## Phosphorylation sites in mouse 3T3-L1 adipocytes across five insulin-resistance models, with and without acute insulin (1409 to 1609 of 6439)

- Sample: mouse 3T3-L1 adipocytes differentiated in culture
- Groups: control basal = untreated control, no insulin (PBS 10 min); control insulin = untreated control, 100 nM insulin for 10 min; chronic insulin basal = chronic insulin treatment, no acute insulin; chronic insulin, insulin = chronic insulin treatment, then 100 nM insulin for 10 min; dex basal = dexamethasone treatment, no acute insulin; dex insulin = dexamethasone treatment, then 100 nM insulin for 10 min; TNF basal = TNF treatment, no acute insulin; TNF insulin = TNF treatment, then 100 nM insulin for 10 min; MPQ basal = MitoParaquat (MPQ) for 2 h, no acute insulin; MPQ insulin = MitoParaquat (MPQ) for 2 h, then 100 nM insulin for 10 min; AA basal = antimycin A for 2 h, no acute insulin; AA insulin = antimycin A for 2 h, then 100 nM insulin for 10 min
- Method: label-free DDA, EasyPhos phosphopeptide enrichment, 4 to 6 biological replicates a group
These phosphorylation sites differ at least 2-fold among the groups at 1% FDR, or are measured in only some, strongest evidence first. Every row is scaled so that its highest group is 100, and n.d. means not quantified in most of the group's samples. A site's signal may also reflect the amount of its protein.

Gene name,Site,Accession,control basal,control insulin,chronic insulin basal,"chronic insulin, insulin",dex basal,dex insulin,TNF basal,TNF insulin,MPQ basal,MPQ insulin,AA basal,AA insulin
Bckdha,S344,P50136,28,30,36,31,100,85,27,16,31,31,36,28
Limch1,S231,Q3UH68,53,36,30,36,7,3,100,93,81,49,73,71
Jcad,T484 and/or S486,Q5DTX6,33,33,92,100,39,36,39,34,44,38,46,41
Nufip2,T220,Q5F2E7,19,5,100,28,38,4,79,45,35,8,35,3
Tp53bp1,S368,P70399,32,100,24,42,24,72,31,92,30,98,30,67
Acss2,S30,Q9QXG4,100,86,98,77,32,26,32,32,90,73,85,86
Ahnak,S5303,E9Q616,42,22,47,40,65,39,54,32,52,35,100,69
Smarca4,S1593 and/or S1597,Q3TKT4,75,73,21,25,86,84,100,95,75,66,79,71
Ahnak,T423,E9Q616,35,58,45,100,21,60,48,79,34,81,32,53
Cmtr1,T29,Q9DBC3,26,100,n.d.,5,8,30,13,58,n.d.,85,23,73
Hmgn3,S93,Q9DCB1,77,99,42,58,58,56,80,88,72,100,62,n.d.
Phc3,S312,Q8CHP6,17,84,n.d.,15,n.d.,100,19,58,n.d.,82,12,52
Tcf20,S31,Q9EPQ8,6,14,n.d.,100,6,9,7,16,5,20,6,12
Rnf113a1,S6,Q8R3P8,19,81,22,38,33,100,53,97,10,55,22,39
Rtn4,S145,Q99P72,53,51,78,99,26,31,100,76,61,47,60,41
Spats2,S123,Q8K1N4,49,46,100,98,37,36,78,62,52,49,63,57
Pnpla2,S468,Q8BJ56,41,41,3,3,78,100,25,25,24,25,26,17
Inpp5f,S946,Q8CDA1,44,11,14,n.d.,100,40,37,16,45,8,68,32
Rpp30,S251,O88796,19,100,n.d.,11,n.d.,82,n.d.,67,n.d.,90,n.d.,65
Sh3pxd2a,S1029,O89032,47,79,36,33,87,100,29,48,32,63,25,42
Eef2k,T71,O08796,8,85,n.d.,62,4,51,10,83,9,100,29,23
Lmo7,S1303,E9PYF4,31,32,34,31,100,92,31,29,29,27,35,35
Dlc1,S129,Q9R0Z9,28,73,33,44,33,100,33,56,28,65,25,42
Bod1l,T2890,E9Q6J5,7,76,24,14,27,98,10,83,24,100,18,81
Epn2,T465,Q8CHU3,26,27,33,33,100,90,38,29,33,31,32,26
Tnks1bp1,S568,P58871,42,78,48,61,24,45,76,100,30,77,30,59
Wdr24,S496,Q8CFJ9,19,19,9,n.d.,29,29,n.d.,10,n.d.,15,91,100
Nufip2,T221,Q5F2E7,24,8,100,48,7,3,55,28,26,14,37,3
Dlc1,S86,Q9R0Z9,32,60,42,48,52,100,40,48,25,57,27,40
Cmtm4,S194,Q8CJ61,42,100,10,17,27,32,13,67,n.d.,94,27,70
Phldb1,S565,Q6PDH0,64,76,37,29,99,100,70,66,67,83,47,58
Flnc,S2237,Q8VHX6,11,88,60,86,41,93,40,88,46,100,43,93
Pikfyve,S1753,Q9Z1T6,100,89,55,54,26,24,72,80,91,85,74,76
Tnip1,S448,Q9WUU8,10,66,n.d.,34,n.d.,59,32,100,n.d.,78,n.d.,21
Raf1,S29,Q99N57,n.d.,100,n.d.,31,n.d.,39,n.d.,34,n.d.,72,n.d.,51
Zdhhc5,Y396,Q8VDZ4,8,87,12,9,20,71,7,56,13,n.d.,23,100
Fchsd2,S644,Q3USJ8,63,100,84,82,31,47,57,70,53,81,45,66
Znf185,S18,Q62394,43,43,45,37,100,87,32,31,55,63,41,47
Otud7b,S680,B2RUR8,28,100,n.d.,26,n.d.,87,n.d.,69,12,62,n.d.,28
Zranb2,S288,Q9R020,65,20,100,32,43,15,52,17,55,17,69,29
Mast3,S1217,Q3U214,100,27,57,22,86,24,45,15,91,14,70,37
Serbp1,S63,Q9CY58,7,n.d.,n.d.,n.d.,31,29,32,14,19,7,100,72
Akap12,S273,Q9WTQ5,4,n.d.,11,25,6,6,9,33,4,100,32,24
Eef2k,S444,O08796,69,99,35,46,100,39,84,89,60,67,79,64
Crybg1,S489,A0A0G2JG52,22,29,27,23,54,100,59,58,25,33,23,15
Adgrl2,S1458,Q8JZZ7,98,67,85,68,35,29,78,66,100,73,98,75
Tbc1d5,S563,Q80XQ2,n.d.,91,n.d.,68,n.d.,77,n.d.,100,n.d.,97,n.d.,30
Map9,S414,Q3TRR0,74,20,100,54,67,32,75,31,91,36,78,36
Gab1,S266,Q9QYY0,21,89,21,26,40,85,n.d.,64,22,99,64,100
Mylk,S1795,Q6PDN3,11,71,35,21,53,59,14,62,9,100,5,70
Arhgap35,S773,Q91YM2,16,8,n.d.,n.d.,6,n.d.,6,6,12,4,100,78
Fam110c,S311,Q8VE94,37,35,91,93,100,87,83,67,44,40,49,37
Npm1,S70,Q61937,25,25,36,40,30,27,100,78,30,28,33,29
Svil,S877,Q8K4L3,22,26,18,16,n.d.,17,100,99,27,34,25,31
Map2,S1602,P20357,50,17,33,16,100,44,11,8,72,37,34,23
Tjp1,S899,P39447,n.d.,100,16,n.d.,n.d.,n.d.,5,54,n.d.,n.d.,n.d.,50
Eps8,S658,Q08509,49,50,100,89,38,25,64,55,50,33,45,43
Hnrnpa2b1,S324,O88569,29,30,23,26,28,40,34,31,23,37,100,91
Fam131b,S117,Q3TY60,46,38,61,66,11,n.d.,100,89,52,49,56,50
Irs2,Y734,P81122,n.d.,10,5,n.d.,20,100,n.d.,n.d.,n.d.,14,n.d.,37
Epb41l3,S599,Q9WV92,33,37,41,34,21,15,97,100,17,14,17,13
Smoc1,S310,Q8BLY1,58,59,72,70,25,13,96,100,84,80,80,81
Klc1,S520 and/or S523,O88447,57,28,57,35,58,32,100,49,62,40,71,35
Raf1,T641,Q99N57,15,100,8,23,n.d.,35,8,35,8,62,19,43
Pdcd11,S1468,Q6NS46,25,99,16,44,34,100,16,92,16,71,22,60
Tsc22d4,S189,Q9EQN3,68,50,95,100,49,34,93,72,79,63,53,26
Cobll1,S1215,Q3UMF0,39,42,55,52,100,82,36,32,38,36,48,44
Phf3,S660,B2RQG2,32,64,32,52,54,100,31,78,30,81,36,56
Fip1l1,S483,Q9D824,28,18,39,39,100,39,32,22,40,29,72,51
Gatad2b,S339,Q8VHR5,20,91,17,29,18,100,19,46,19,86,19,43
Cltc,Y430,Q68FD5,100,83,54,67,16,44,22,39,96,77,80,79
Hadhb,S412,Q99JY0,70,74,99,100,28,32,43,42,55,61,55,63
Nup35,S22,Q8R4R6,10,45,n.d.,48,33,100,11,48,n.d.,41,n.d.,26
Mocs2,S23,Q9Z223,26,94,n.d.,33,57,100,24,50,22,71,35,61
Tnip1,S279,Q9WUU8,25,37,30,36,23,41,77,100,25,45,24,30
Lrrfip1,S84,Q3UZ39,55,13,81,36,39,31,100,35,60,17,44,17
Ankrd50,T181 and/or S189,A6H6J9,94,92,53,44,n.d.,8,51,68,91,68,83,100
Ppa1,S275,Q9D819,41,48,98,100,77,86,27,30,37,44,45,43
Srsf11,S235,E9Q6E5,38,71,24,14,44,100,24,35,27,82,31,71
Sec22b,S137,O08547,64,38,30,16,100,54,41,26,69,33,37,36
Efhd2,S74,Q9D8Y0,27,36,34,48,32,51,100,89,32,41,28,28
Sash1,S805,P59808,33,31,24,30,61,63,100,83,33,37,29,28
Rbpms,T118,Q9WVB0,23,54,28,33,33,100,18,35,21,63,23,37
Tgoln1,S230,Q62313,59,47,68,70,30,27,100,85,71,62,70,63
Atxn10,S12,P28658,60,53,15,n.d.,51,35,61,55,37,33,100,76
Cavin1,Y310,O54724,24,59,19,27,33,100,10,23,22,69,19,55
Trarg1,S79,Q8C838,69,49,79,60,37,21,45,23,87,68,100,49
Lrrfip1,S614,Q3UZ39,24,22,64,72,37,29,100,89,30,28,29,27
Pfkfb2,S469,P70265,45,100,21,71,10,61,2,42,43,86,5,82
Lpar1,T351,P61793,60,48,37,28,19,11,53,100,61,47,58,56
Supt6h,S91,Q62383,44,100,27,28,60,92,40,66,28,84,32,68
Fdx1,S181,P46656,15,16,28,23,100,82,6,13,15,13,7,13
Eef2k,S70,O08796,15,100,14,64,11,71,9,91,34,100,7,32
Wnk4,S1196,Q80UE6,40,45,29,26,100,89,32,30,47,48,34,40
Ablim1,S670,Q8K4G5,56,83,83,97,22,29,76,100,45,63,49,71
Trps1,S1066,Q925H1,82,100,68,84,35,42,79,85,82,97,85,93
Tut4,S176,B2RX14,50,100,41,45,41,70,73,97,35,77,34,53
Sash1,S241,P59808,33,37,32,39,51,54,100,98,36,45,36,38
Bcl9,S104,Q9D219,32,84,36,68,41,84,39,99,32,100,56,79
Eps15,T779,P42567,38,93,43,57,27,95,47,65,30,100,33,63
Uqcrc1,S212,Q9CZ13,44,49,38,35,99,100,28,30,41,39,46,41
Sh3bp5,S424,Q9Z131,n.d.,83,4,n.d.,n.d.,48,n.d.,100,n.d.,86,n.d.,n.d.
Zfpm2,S581,Q8CCH7,43,47,33,36,29,33,100,100,43,45,37,37
Irs2,S388,P81122,86,75,26,13,43,100,46,41,82,77,55,42
Tmem50a,S2,Q9CXL1,64,52,43,40,22,19,48,62,52,47,87,100
Irf2bp2,S443,E9Q1P8,79,23,100,85,46,24,68,35,73,30,89,44
Mtmr6,S585,Q8VE11,29,100,20,39,n.d.,79,n.d.,57,25,83,n.d.,57
Cdc42ep4,S116,Q9JM96,44,27,25,16,100,63,83,62,56,38,66,39
Foxc1,S320,Q61572,36,34,50,40,100,79,31,25,47,42,46,38
Brms1l,S197,Q3U1T3,43,52,55,51,49,54,100,92,32,41,35,37
Cav1,Y25,P49817,n.d.,28,n.d.,12,7,100,n.d.,n.d.,n.d.,35,n.d.,20
Akap12,S371,Q9WTQ5,87,74,100,97,35,27,82,71,97,86,94,79
Znf423,T1155,Q80TS5,71,84,45,54,39,17,41,41,88,76,78,100
Bcl9l,S931,Q67FY2,56,19,86,100,69,21,65,41,69,29,79,49
Brwd1,S697,Q921C3,40,95,18,21,45,100,24,72,32,75,31,64
Srrm1,S645 and/or S647,Q52KI8,70,51,51,35,100,68,24,15,75,61,77,98
Akap12,S615,Q9WTQ5,71,65,81,83,27,21,64,56,84,82,100,80
Sash1,S380,P59808,19,38,24,40,53,71,60,100,23,44,21,32
Zfp395,S444,E9Q5N9,31,72,39,100,31,57,20,54,34,88,18,61
Srrm1,S723,Q52KI8,54,45,64,21,100,74,24,5,73,56,71,90
Ranbp9,S402,P69566,8,44,12,13,25,100,13,24,n.d.,43,n.d.,22
Amotl1,S804,Q9D4H4,32,32,8,n.d.,100,97,23,19,36,36,46,43
Pak2,S141,Q8CIN4,33,39,27,25,97,100,52,63,29,35,39,35
Bltp3b,S414,A2RSJ4,43,62,42,45,16,31,47,100,35,50,36,45
Parp4,S1683,E9PYK3,40,100,33,50,33,100,36,77,33,87,32,63
Sh3pxd2a,S1007,O89032,n.d.,30,n.d.,n.d.,49,100,n.d.,20,n.d.,42,n.d.,48
Gys1,Y636,Q9Z1E4,100,42,37,28,38,15,25,14,55,28,39,34
Cdyl,S203,Q9WTK2,13,100,25,n.d.,17,62,n.d.,74,8,84,21,90
Wrn,S1049,O09053,100,n.d.,n.d.,7,32,n.d.,55,n.d.,65,n.d.,62,20
Limch1,S719,Q3UH68,90,96,82,98,37,38,98,99,94,100,94,86
Itgav,S1042,P43406,81,76,89,100,38,32,92,87,84,83,95,95
Sh3pxd2a,S405,O89032,67,37,35,47,90,100,65,40,60,45,46,30
R3hdm1,S1007,E9Q9Q2,42,45,69,62,100,85,37,34,38,32,27,29
Adam17,T735,Q9Z0F8,28,58,22,26,46,93,50,100,39,86,53,91
Lpin1,S261,Q91ZP3,32,33,17,28,54,100,19,18,29,30,26,20
Nasp,T463 and/or S466,Q99MD9,31,28,43,46,43,37,100,90,32,38,37,33
Hspa12b,T42,Q9CZJ2,100,88,62,60,25,18,56,62,87,76,88,84
Mtfr1l,T41,Q9CWE0,17,9,n.d.,6,100,71,16,13,7,13,54,42
Peak1,S584,Q69Z38,37,47,45,52,n.d.,27,100,83,39,53,39,44
Amotl1,S820,Q9D4H4,57,34,39,36,100,70,50,29,66,49,72,54
Ctnnd1,S252,P30999,65,42,45,30,71,53,100,71,65,44,64,40
Pam,S925,P97467,34,52,22,22,59,29,45,63,29,25,99,100
Stx4,Y251,P70452,n.d.,69,n.d.,24,n.d.,52,n.d.,28,n.d.,100,n.d.,50
Synm,S1502,Q70IV5,n.d.,n.d.,n.d.,n.d.,89,100,36,40,7,7,6,5
Lpin1,S392,Q91ZP3,n.d.,43,n.d.,21,15,100,n.d.,23,n.d.,41,n.d.,29
Tbc1d12,S307,Q6A039,93,46,35,13,100,57,54,38,76,41,58,49
Map3k3,S337,Q61084,n.d.,79,n.d.,n.d.,n.d.,100,13,56,n.d.,49,n.d.,31
Ndrg2,S332,Q9QYG0,36,37,46,53,100,97,16,15,33,41,20,21
Fbln2,S574,P37889,45,53,40,57,15,19,100,83,46,53,40,47
Znf423,S1062,Q80TS5,46,89,n.d.,44,12,27,9,42,n.d.,97,72,100
FAM120A,S415,Q6A0A9,13,29,8,23,17,39,6,n.d.,12,17,71,100
Tbx3,S369 and/or S373,P70324,46,44,51,55,33,34,100,87,36,36,35,33
Frmd4a,S679,Q8BIE6,40,34,55,66,23,19,100,85,38,36,29,35
Ano8,S637,Q6PB70,37,100,44,35,27,49,38,71,24,86,36,80
Rab11fip5,S296,Q8R361,62,63,66,93,29,52,100,92,65,74,56,59
Trip10,S296,Q8CJ53,32,23,37,36,100,65,47,37,40,29,39,32
Epb41l1,S639,Q9Z2H5,100,57,59,41,44,33,44,33,97,56,95,74
Slc9a1,S787,Q61165,21,100,18,34,5,59,7,46,10,69,9,29
Golga3,S979,P55937,8,9,2,9,20,31,n.d.,21,8,19,100,97
Snx2,T106,Q9CWK8,4,32,4,28,9,71,14,36,3,100,10,n.d.
Fam117b,S302,Q3U3E2,26,23,64,100,60,61,45,39,25,30,26,26
Mff,S146,Q6PCP5,28,26,30,14,100,66,33,25,41,21,36,25
Ripk1,S415,Q60855,51,61,38,16,60,100,53,54,46,63,35,51
Cpeb2,S21,Q812E0,43,32,48,37,100,70,30,28,41,34,41,40
Sipa1l1,S1528,Q8C0T5,66,79,88,100,39,42,75,82,65,88,61,77
Macf1,S3082,Q9QXZ0,83,100,56,62,33,36,59,84,74,97,83,94
Chd8,S2040,Q09XV5,16,100,n.d.,n.d.,n.d.,95,n.d.,56,n.d.,86,n.d.,66
Shroom1,S133,Q5SX79,27,25,26,26,100,94,24,18,27,22,26,22
Phldb2,S346,Q8K1N2,69,90,59,44,10,9,100,80,34,52,59,54
Trak1,S202,Q6PD31,15,n.d.,n.d.,n.d.,75,62,20,17,10,21,100,86
Immt,S113,Q8CAQ8,100,91,23,20,48,63,75,88,65,93,63,81
Ceacam1,T468,P31809,n.d.,n.d.,n.d.,4,100,68,n.d.,n.d.,n.d.,n.d.,11,n.d.
Hmox1,S14,P14901,5,3,7,10,n.d.,100,3,4,3,6,6,8
Junb,S256,P09450,20,23,29,44,24,25,77,100,15,25,17,21
Errfi1,S249,Q99JZ7,20,15,24,28,n.d.,100,26,24,13,13,n.d.,12
Adnp,S408,Q9Z103,15,100,n.d.,8,n.d.,36,13,27,10,52,n.d.,47
Ahnak,S1009,E9Q616,28,19,28,33,100,63,23,17,34,22,21,16
Zc3h11a,S677,Q6NZF1,39,44,45,51,30,36,100,94,34,41,37,40
Slc46a1,S458,Q6PEM8,27,100,11,n.d.,21,34,21,49,19,83,20,56
Ahnak,S1087,E9Q616,11,11,n.d.,n.d.,43,n.d.,n.d.,n.d.,13,n.d.,100,77
Irs2,S1165,P81122,60,33,28,27,100,67,46,35,51,36,36,26
Plekhm1,S436,Q7TSI1,17,100,10,60,11,60,12,59,17,55,n.d.,65
Slc38a10,S441,Q5I012,95,73,70,60,26,23,87,100,76,69,66,67
Srpk1,S450,O70551,49,49,100,94,30,33,33,34,50,40,45,46
Bcl9l,S944,Q67FY2,15,82,24,44,36,93,16,62,11,100,12,51
Mrtfa,Y817,Q8K4J6,11,100,10,39,24,n.d.,19,n.d.,7,n.d.,14,46
Glce,S73,Q9EPS3,69,63,62,49,24,20,95,100,63,53,63,59
Ahnak,S3140,E9Q616,34,63,42,87,29,100,48,61,36,94,36,59
Pum2,S82,Q80U58,36,76,29,90,32,100,21,65,20,92,11,42
Map1a,S1648,Q9QYR6,50,66,82,100,30,31,95,92,39,65,51,56
Gpbp1,S381,Q6NXH3,22,70,12,83,30,82,12,70,22,100,n.d.,24
Irs2,Y814,P81122,9,11,17,13,21,100,n.d.,n.d.,8,11,3,16
Cavin1,S120,O54724,28,26,21,15,100,81,45,34,32,26,35,29
Ptpn12,S748,P35831,45,68,57,60,30,47,84,100,35,56,40,48
Sh3bp1,S632,P55194,25,93,26,48,36,82,27,82,22,100,29,67
Atf2,S72,P16951,33,65,42,40,47,78,31,46,44,75,92,100
Hps4,S482,Q99KG7,52,100,60,64,19,56,63,81,35,69,40,60
Tnks1bp1,S927,P58871,28,29,27,27,74,49,54,64,29,37,100,85
Osbpl5,T64,Q9ER64,n.d.,100,n.d.,19,11,n.d.,n.d.,n.d.,10,74,n.d.,22
Ncor2,Y1581,Q9WU42,35,83,38,31,61,100,28,38,30,70,36,50
Kdm5c,S317,P41230,29,86,34,31,30,91,17,71,21,100,39,80